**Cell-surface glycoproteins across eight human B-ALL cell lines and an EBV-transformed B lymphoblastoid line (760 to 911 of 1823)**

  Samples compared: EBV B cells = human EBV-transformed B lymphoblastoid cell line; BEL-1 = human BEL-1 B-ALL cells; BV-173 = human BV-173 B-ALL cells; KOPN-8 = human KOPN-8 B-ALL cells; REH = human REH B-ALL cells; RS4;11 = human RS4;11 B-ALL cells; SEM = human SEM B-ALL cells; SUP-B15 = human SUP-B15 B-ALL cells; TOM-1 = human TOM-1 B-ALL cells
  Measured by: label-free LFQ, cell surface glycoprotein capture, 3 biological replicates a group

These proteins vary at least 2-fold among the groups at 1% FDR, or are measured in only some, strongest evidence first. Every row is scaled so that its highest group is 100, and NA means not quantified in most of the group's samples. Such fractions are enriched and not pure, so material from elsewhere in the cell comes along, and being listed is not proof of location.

Symbol,Description,EBV B cells,BEL-1,BV-173,KOPN-8,REH,RS4;11,SEM,SUP-B15,TOM-1
NTRK2,BDNF/NT-3 growth factors receptor,NA,NA,10,NA,NA,NA,NA,NA,100
IFNAR1,Interferon alpha/beta receptor 1,43,22,14,55,100,11,34,29,51
AASS,"Alpha-aminoadipic semialdehyde synthase, mitochondrial",19,NA,15,20,23,100,63,48,67
MRPS9,Small ribosomal subunit protein uS9m,54,49,31,18,25,100,36,18,19
CPNE3,Copine-3,100,15,24,NA,60,92,37,53,50
TGFBR1,TGF-beta receptor type-1,28,21,NA,100,23,19,57,NA,25
PTPRA,Receptor-type tyrosine-protein phosphatase alpha,26,36,50,29,100,21,90,45,70
PPP2R2A,Serine/threonine-protein phosphatase 2A 55 kDa regulatory subunit B alpha isoform,60,69,27,40,52,66,92,100,65
DBN1,Drebrin,46,20,47,61,100,79,57,NA,45
MT-CO2,Cytochrome c oxidase subunit 2,49,14,100,15,30,51,26,48,34
TRAM1,Translocating chain-associated membrane protein 1,33,21,44,24,20,27,12,100,25
PPIA,Peptidyl-prolyl cis-trans isomerase A,39,31,66,34,100,58,16,36,47
CD226,CD226 antigen,100,NA,NA,NA,NA,11,NA,NA,NA
YWHAG,14-3-3 protein gamma,23,60,63,38,100,35,77,79,47
LMNB2,Lamin-B2,76,31,55,8,27,100,45,91,24
SPCS2,Signal peptidase complex subunit 2,90,71,100,29,18,36,52,54,68
SRP9,Signal recognition particle 9 kDa protein,47,25,38,20,100,83,41,20,NA
BLK,Tyrosine-protein kinase Blk,18,52,NA,NA,NA,100,21,NA,NA
ARHGEF6,Rho guanine nucleotide exchange factor 6,NA,100,21,79,22,16,26,34,23
DDX41,Probable ATP-dependent RNA helicase DDX41,100,95,57,60,43,60,33,19,19
TOMM40,Mitochondrial import receptor subunit TOM40 homolog,100,38,61,27,38,92,22,49,47
RPS6KA1,Ribosomal protein S6 kinase alpha-1,40,100,57,69,34,35,73,11,27
GAPDH,Glyceraldehyde-3-phosphate dehydrogenase,100,60,22,41,39,91,25,47,28
MRPL37,Large ribosomal subunit protein mL37,100,58,73,54,57,96,34,29,20
RPL22L1,Ribosomal protein eL22-like,66,100,NA,16,25,14,NA,24,NA
PHGDH,D-3-phosphoglycerate dehydrogenase,19,97,61,57,69,47,100,50,93
PROCR,Endothelial protein C receptor,NA,28,62,NA,NA,24,40,9,100
CTPS1,CTP synthase 1,82,73,17,100,45,50,18,32,29
SLC25A17,Peroxisomal membrane protein PMP34,100,20,NA,NA,NA,18,NA,NA,NA
MCCC2,"Methylcrotonoyl-CoA carboxylase beta chain, mitochondrial",85,33,68,24,60,44,100,57,100
DNAJC3,DnaJ homolog subfamily C member 3,100,NA,34,NA,NA,14,14,19,19
UQCRC1,"Cytochrome b-c1 complex subunit 1, mitochondrial",65,91,100,62,31,66,39,40,26
CENPV,Centromere protein V,25,62,40,37,NA,NA,100,24,72
RSRC1,Serine/Arginine-related protein 53,100,NA,27,NA,75,NA,NA,16,NA
SLC26A6,Solute carrier family 26 member 6,22,21,27,45,32,37,100,51,70
ATP11C,Phospholipid-transporting ATPase IG,22,75,17,32,74,21,39,32,100
CPVL,Probable serine carboxypeptidase CPVL,NA,NA,59,NA,NA,NA,8,25,100
HUWE1,E3 ubiquitin-protein ligase HUWE1,59,51,48,66,100,25,51,29,93
TMEM43,Transmembrane protein 43,8,11,100,NA,NA,7,17,53,31
TNFRSF1B,Tumor necrosis factor receptor superfamily member 1B,14,NA,46,NA,NA,NA,49,40,100
SLC25A3,Solute carrier family 25 member 3,100,49,49,37,47,95,29,43,42
MRPS7,Small ribosomal subunit protein uS7m,64,16,38,12,35,100,28,36,33
LRRFIP1,Leucine-rich repeat flightless-interacting protein 1,26,49,53,64,42,30,87,100,80
SPTLC2,Serine palmitoyltransferase 2,93,36,56,59,40,38,100,25,94
ATP1B3,Sodium/potassium-transporting ATPase subunit beta-3,38,65,34,30,85,27,96,41,100
MYH9,Myosin-9,38,27,83,45,36,34,53,68,100
SDF2,Stromal cell-derived factor 2,35,13,100,NA,32,42,68,56,84
VPS13C,Intermembrane lipid transfer protein VPS13C,36,100,19,40,42,34,50,45,65
TOMM22,Mitochondrial import receptor subunit TOM22 homolog,100,NA,60,61,19,79,32,80,50
PLEKHA2,Pleckstrin homology domain-containing family A member 2,NA,17,NA,100,NA,26,NA,NA,NA
POLRMT,"DNA-directed RNA polymerase, mitochondrial",45,35,51,54,19,100,86,33,39
COQ8A,"Atypical kinase COQ8A, mitochondrial",NA,100,33,NA,18,21,42,24,39
RAB2A,Ras-related protein Rab-2A,19,67,100,38,22,36,39,38,37
PRDX6,Peroxiredoxin-6,25,100,26,71,42,55,30,26,75
GSTP1,Glutathione S-transferase P,18,55,65,35,47,75,53,28,100
BSG,Basigin,25,38,18,32,100,41,43,28,38
PRKCB,Protein kinase C beta type,100,NA,NA,NA,21,NA,NA,NA,NA
FLNA,Filamin-A,29,34,54,29,32,26,55,26,100
SLC20A1,Sodium-dependent phosphate transporter 1,61,11,40,100,41,15,85,46,85
TRNT1,"CCA tRNA nucleotidyltransferase 1, mitochondrial",10,26,100,20,NA,11,25,13,38
GBE1,"1,4-alpha-glucan-branching enzyme",10,90,100,NA,NA,NA,31,21,36
L2HGDH,"L-2-hydroxyglutarate dehydrogenase, mitochondrial",72,69,32,100,33,56,20,29,37
TXNIP,Thioredoxin-interacting protein,NA,28,NA,100,58,15,NA,15,30
HSD17B4,Peroxisomal multifunctional enzyme type 2,24,28,82,12,29,39,38,100,95
UGDH,UDP-glucose 6-dehydrogenase,100,32,NA,29,NA,44,11,NA,NA
COPG2,Coatomer subunit gamma-2,27,100,54,72,54,32,89,34,66
SFXN1,Sideroflexin-1,25,45,51,100,25,41,34,37,75
RO60,RNA-binding protein RO60,100,43,22,33,28,79,14,36,36
RPL30,Large ribosomal subunit protein eL30,33,31,100,34,62,34,82,17,46
NOL9,Polynucleotide 5'-hydroxyl-kinase NOL9,76,48,23,29,43,100,26,20,37
DNTT,DNA nucleotidylexotransferase,NA,NA,17,NA,91,67,NA,43,100
PRPS1,Ribose-phosphate pyrophosphokinase 1,37,100,30,33,24,30,16,16,NA
APBB1IP,Amyloid beta A4 precursor protein-binding family B member 1-interacting protein,40,100,22,61,39,23,27,50,56
SQSTM1,Sequestosome-1,100,7,28,16,NA,13,23,27,35
FBL,rRNA 2'-O-methyltransferase fibrillarin,72,75,51,57,49,100,44,32,31
P4HA1,Prolyl 4-hydroxylase subunit alpha-1,65,25,55,32,33,16,91,40,100
ADGRL1,Adhesion G protein-coupled receptor L1,NA,13,55,NA,31,NA,100,37,92
STXBP3,Syntaxin-binding protein 3,13,38,29,23,29,51,23,100,38
NIPSNAP3A,Protein NipSnap homolog 3A,NA,10,67,NA,NA,NA,42,100,32
BCR,Breakpoint cluster region protein,20,100,63,66,NA,17,25,39,55
NADK2,"NAD kinase 2, mitochondrial",NA,100,NA,NA,9,16,NA,NA,8
BAZ1B,Tyrosine-protein kinase BAZ1B,30,81,51,72,87,69,100,36,29
SLITRK5,SLIT and NTRK-like protein 5,NA,20,NA,NA,100,NA,NA,NA,NA
BYSL,Bystin,18,36,21,100,17,15,NA,11,NA
DNM2,Dynamin-2,37,68,19,100,28,31,16,21,26
SQOR,"Sulfide:quinone oxidoreductase, mitochondrial",48,NA,NA,NA,NA,NA,12,NA,100
ACTN4,Alpha-actinin-4,41,32,48,29,52,28,95,100,96
HADH,"Hydroxyacyl-coenzyme A dehydrogenase, mitochondrial",39,85,56,7,68,100,69,36,35
DPEP1,Dipeptidase 1,NA,NA,NA,NA,NA,18,NA,NA,100
NOC3L,Nucleolar complex protein 3 homolog,63,49,23,45,92,100,44,37,21
MTHFD1,"C-1-tetrahydrofolate synthase, cytoplasmic",42,42,39,100,31,38,26,17,34
TBC1D5,TBC1 domain family member 5,20,77,57,77,20,20,40,60,100
DHFR,Dihydrofolate reductase,10,100,49,58,17,12,12,NA,17
ALG1,Chitobiosyldiphosphodolichol beta-mannosyltransferase,100,25,61,20,28,44,48,NA,NA
MGRN1,E3 ubiquitin-protein ligase MGRN1,22,72,25,47,58,14,68,58,100
LRRC8D,Volume-regulated anion channel subunit LRRC8D,31,62,28,27,78,57,69,35,100
SERINC1,Serine incorporator 1,23,37,26,100,46,41,80,67,49
ARPC1B,Actin-related protein 2/3 complex subunit 1B,65,46,32,29,28,22,50,44,100
DCTN1,Dynactin subunit 1,76,61,54,100,57,17,48,66,84
HSPA9,"Stress-70 protein, mitochondrial",68,35,79,23,61,96,90,100,76
QARS1,Glutamine--tRNA ligase,88,35,100,52,19,44,50,37,38
CPNE1,Copine-1,21,53,49,29,100,41,15,38,63
MYO1F,Unconventional myosin-If,26,19,20,100,NA,NA,77,NA,19
NCAPG,Condensin complex subunit 3,27,54,21,100,19,23,26,17,16
PPM1G,Protein phosphatase 1G,30,21,100,58,36,35,44,58,28
FARSB,Phenylalanine--tRNA ligase beta subunit,52,100,27,54,26,40,16,17,15
TMED9,Transmembrane emp24 domain-containing protein 9,50,12,52,13,18,32,84,100,74
PLIN3,Perilipin-3,24,65,38,NA,100,30,33,33,67
TLR9,Toll-like receptor 9,12,89,NA,24,NA,NA,100,NA,NA
ARHGEF2,Rho guanine nucleotide exchange factor 2,47,59,37,100,82,54,69,26,63
PC,"Pyruvate carboxylase, mitochondrial",28,55,28,76,54,100,70,62,76
TMEM70,"Transmembrane protein 70, mitochondrial",11,12,100,NA,NA,NA,NA,29,NA
PDIA3,Protein disulfide-isomerase A3,32,21,87,14,22,19,40,100,65
RCSD1,CapZ-interacting protein,24,68,42,78,51,20,45,100,39
CD63,CD63 antigen,45,19,30,80,100,38,27,32,45
GRK2,Beta-adrenergic receptor kinase 1,25,37,20,42,100,31,21,58,67
COX5B,"Cytochrome c oxidase subunit 5B, mitochondrial",100,13,100,NA,36,51,31,47,42
SLC12A4,Solute carrier family 12 member 4,100,28,NA,72,47,17,25,NA,31
TSPO,Translocator protein,NA,100,58,NA,32,71,17,23,27
JAM3,Junctional adhesion molecule C,NA,NA,NA,NA,NA,100,15,NA,NA
PPA1,Inorganic pyrophosphatase,57,100,24,40,29,53,20,22,32
RPL7L1,Ribosomal protein uL30-like,71,55,46,36,100,93,38,36,30
RANBP1,Ran-specific GTPase-activating protein,18,60,100,65,89,59,48,81,35
PON2,Serum paraoxonase/arylesterase 2,100,NA,NA,NA,NA,17,41,NA,NA
PTPN2,Tyrosine-protein phosphatase non-receptor type 2,100,66,14,39,40,63,40,39,34
LRBA,Lipopolysaccharide-responsive and beige-like anchor protein,100,25,24,NA,13,11,NA,21,24
TUBA1A,Tubulin alpha-1A chain,100,NA,24,17,86,73,30,NA,34
PHB2,Prohibitin-2,42,29,100,17,25,73,42,76,73
USP11,Ubiquitin carboxyl-terminal hydrolase 11,14,60,39,100,53,22,NA,NA,NA
CD81,CD81 antigen,NA,NA,26,NA,NA,NA,100,17,NA
SORT1,Sortilin,NA,40,67,75,54,16,34,NA,100
M6PR,Cation-dependent mannose-6-phosphate receptor,84,35,45,48,100,87,43,27,70
STAG2,Cohesin subunit SA-2,46,17,74,100,59,58,65,62,58
SAP18,Histone deacetylase complex subunit SAP18,26,90,100,100,50,45,36,70,45
GNAI3,Guanine nucleotide-binding protein G(i) subunit alpha-3,37,26,70,37,100,30,66,49,38
VIM,Vimentin,31,57,30,100,38,27,45,25,21
TNFRSF8,Tumor necrosis factor receptor superfamily member 8,100,NA,NA,NA,NA,22,NA,8,NA
POLD1,DNA polymerase delta catalytic subunit,27,65,64,100,18,22,47,15,19
RAB1B,Ras-related protein Rab-1B,36,69,35,100,27,37,25,39,37
CSRP2,Cysteine and glycine-rich protein 2,NA,NA,NA,NA,NA,NA,NA,17,100
S100A8,Protein S100-A8,21,NA,100,11,69,33,55,46,40
MRPS34,Small ribosomal subunit protein mS34,66,37,18,27,33,100,35,22,26
GNB1,Guanine nucleotide-binding protein G(I)/G(S)/G(T) subunit beta-1,38,21,34,46,100,61,42,83,52
FARSA,Phenylalanine--tRNA ligase alpha subunit,57,67,27,100,42,40,19,20,25
ACP2,Lysosomal acid phosphatase,100,NA,NA,NA,23,NA,50,19,34
B3GAT3,Galactosylgalactosylxylosylprotein 3-beta-glucuronosyltransferase 3,50,19,54,23,NA,19,52,100,92
STEAP3,Metalloreductase STEAP3,50,56,70,14,NA,64,100,25,NA
GGCT,Gamma-glutamylcyclotransferase,NA,18,100,NA,NA,NA,NA,32,27
DHX30,ATP-dependent RNA helicase DHX30,40,70,53,55,17,100,68,50,44
SMARCA2,SWI/SNF-related matrix-associated actin-dependent regulator of chromatin subfamily A member 2,96,100,46,57,25,25,78,45,38
TYMS,Thymidylate synthase,21,100,NA,49,24,NA,NA,NA,NA
CABLES2,CDK5 and ABL1 enzyme substrate 2,NA,36,20,NA,100,NA,91,86,46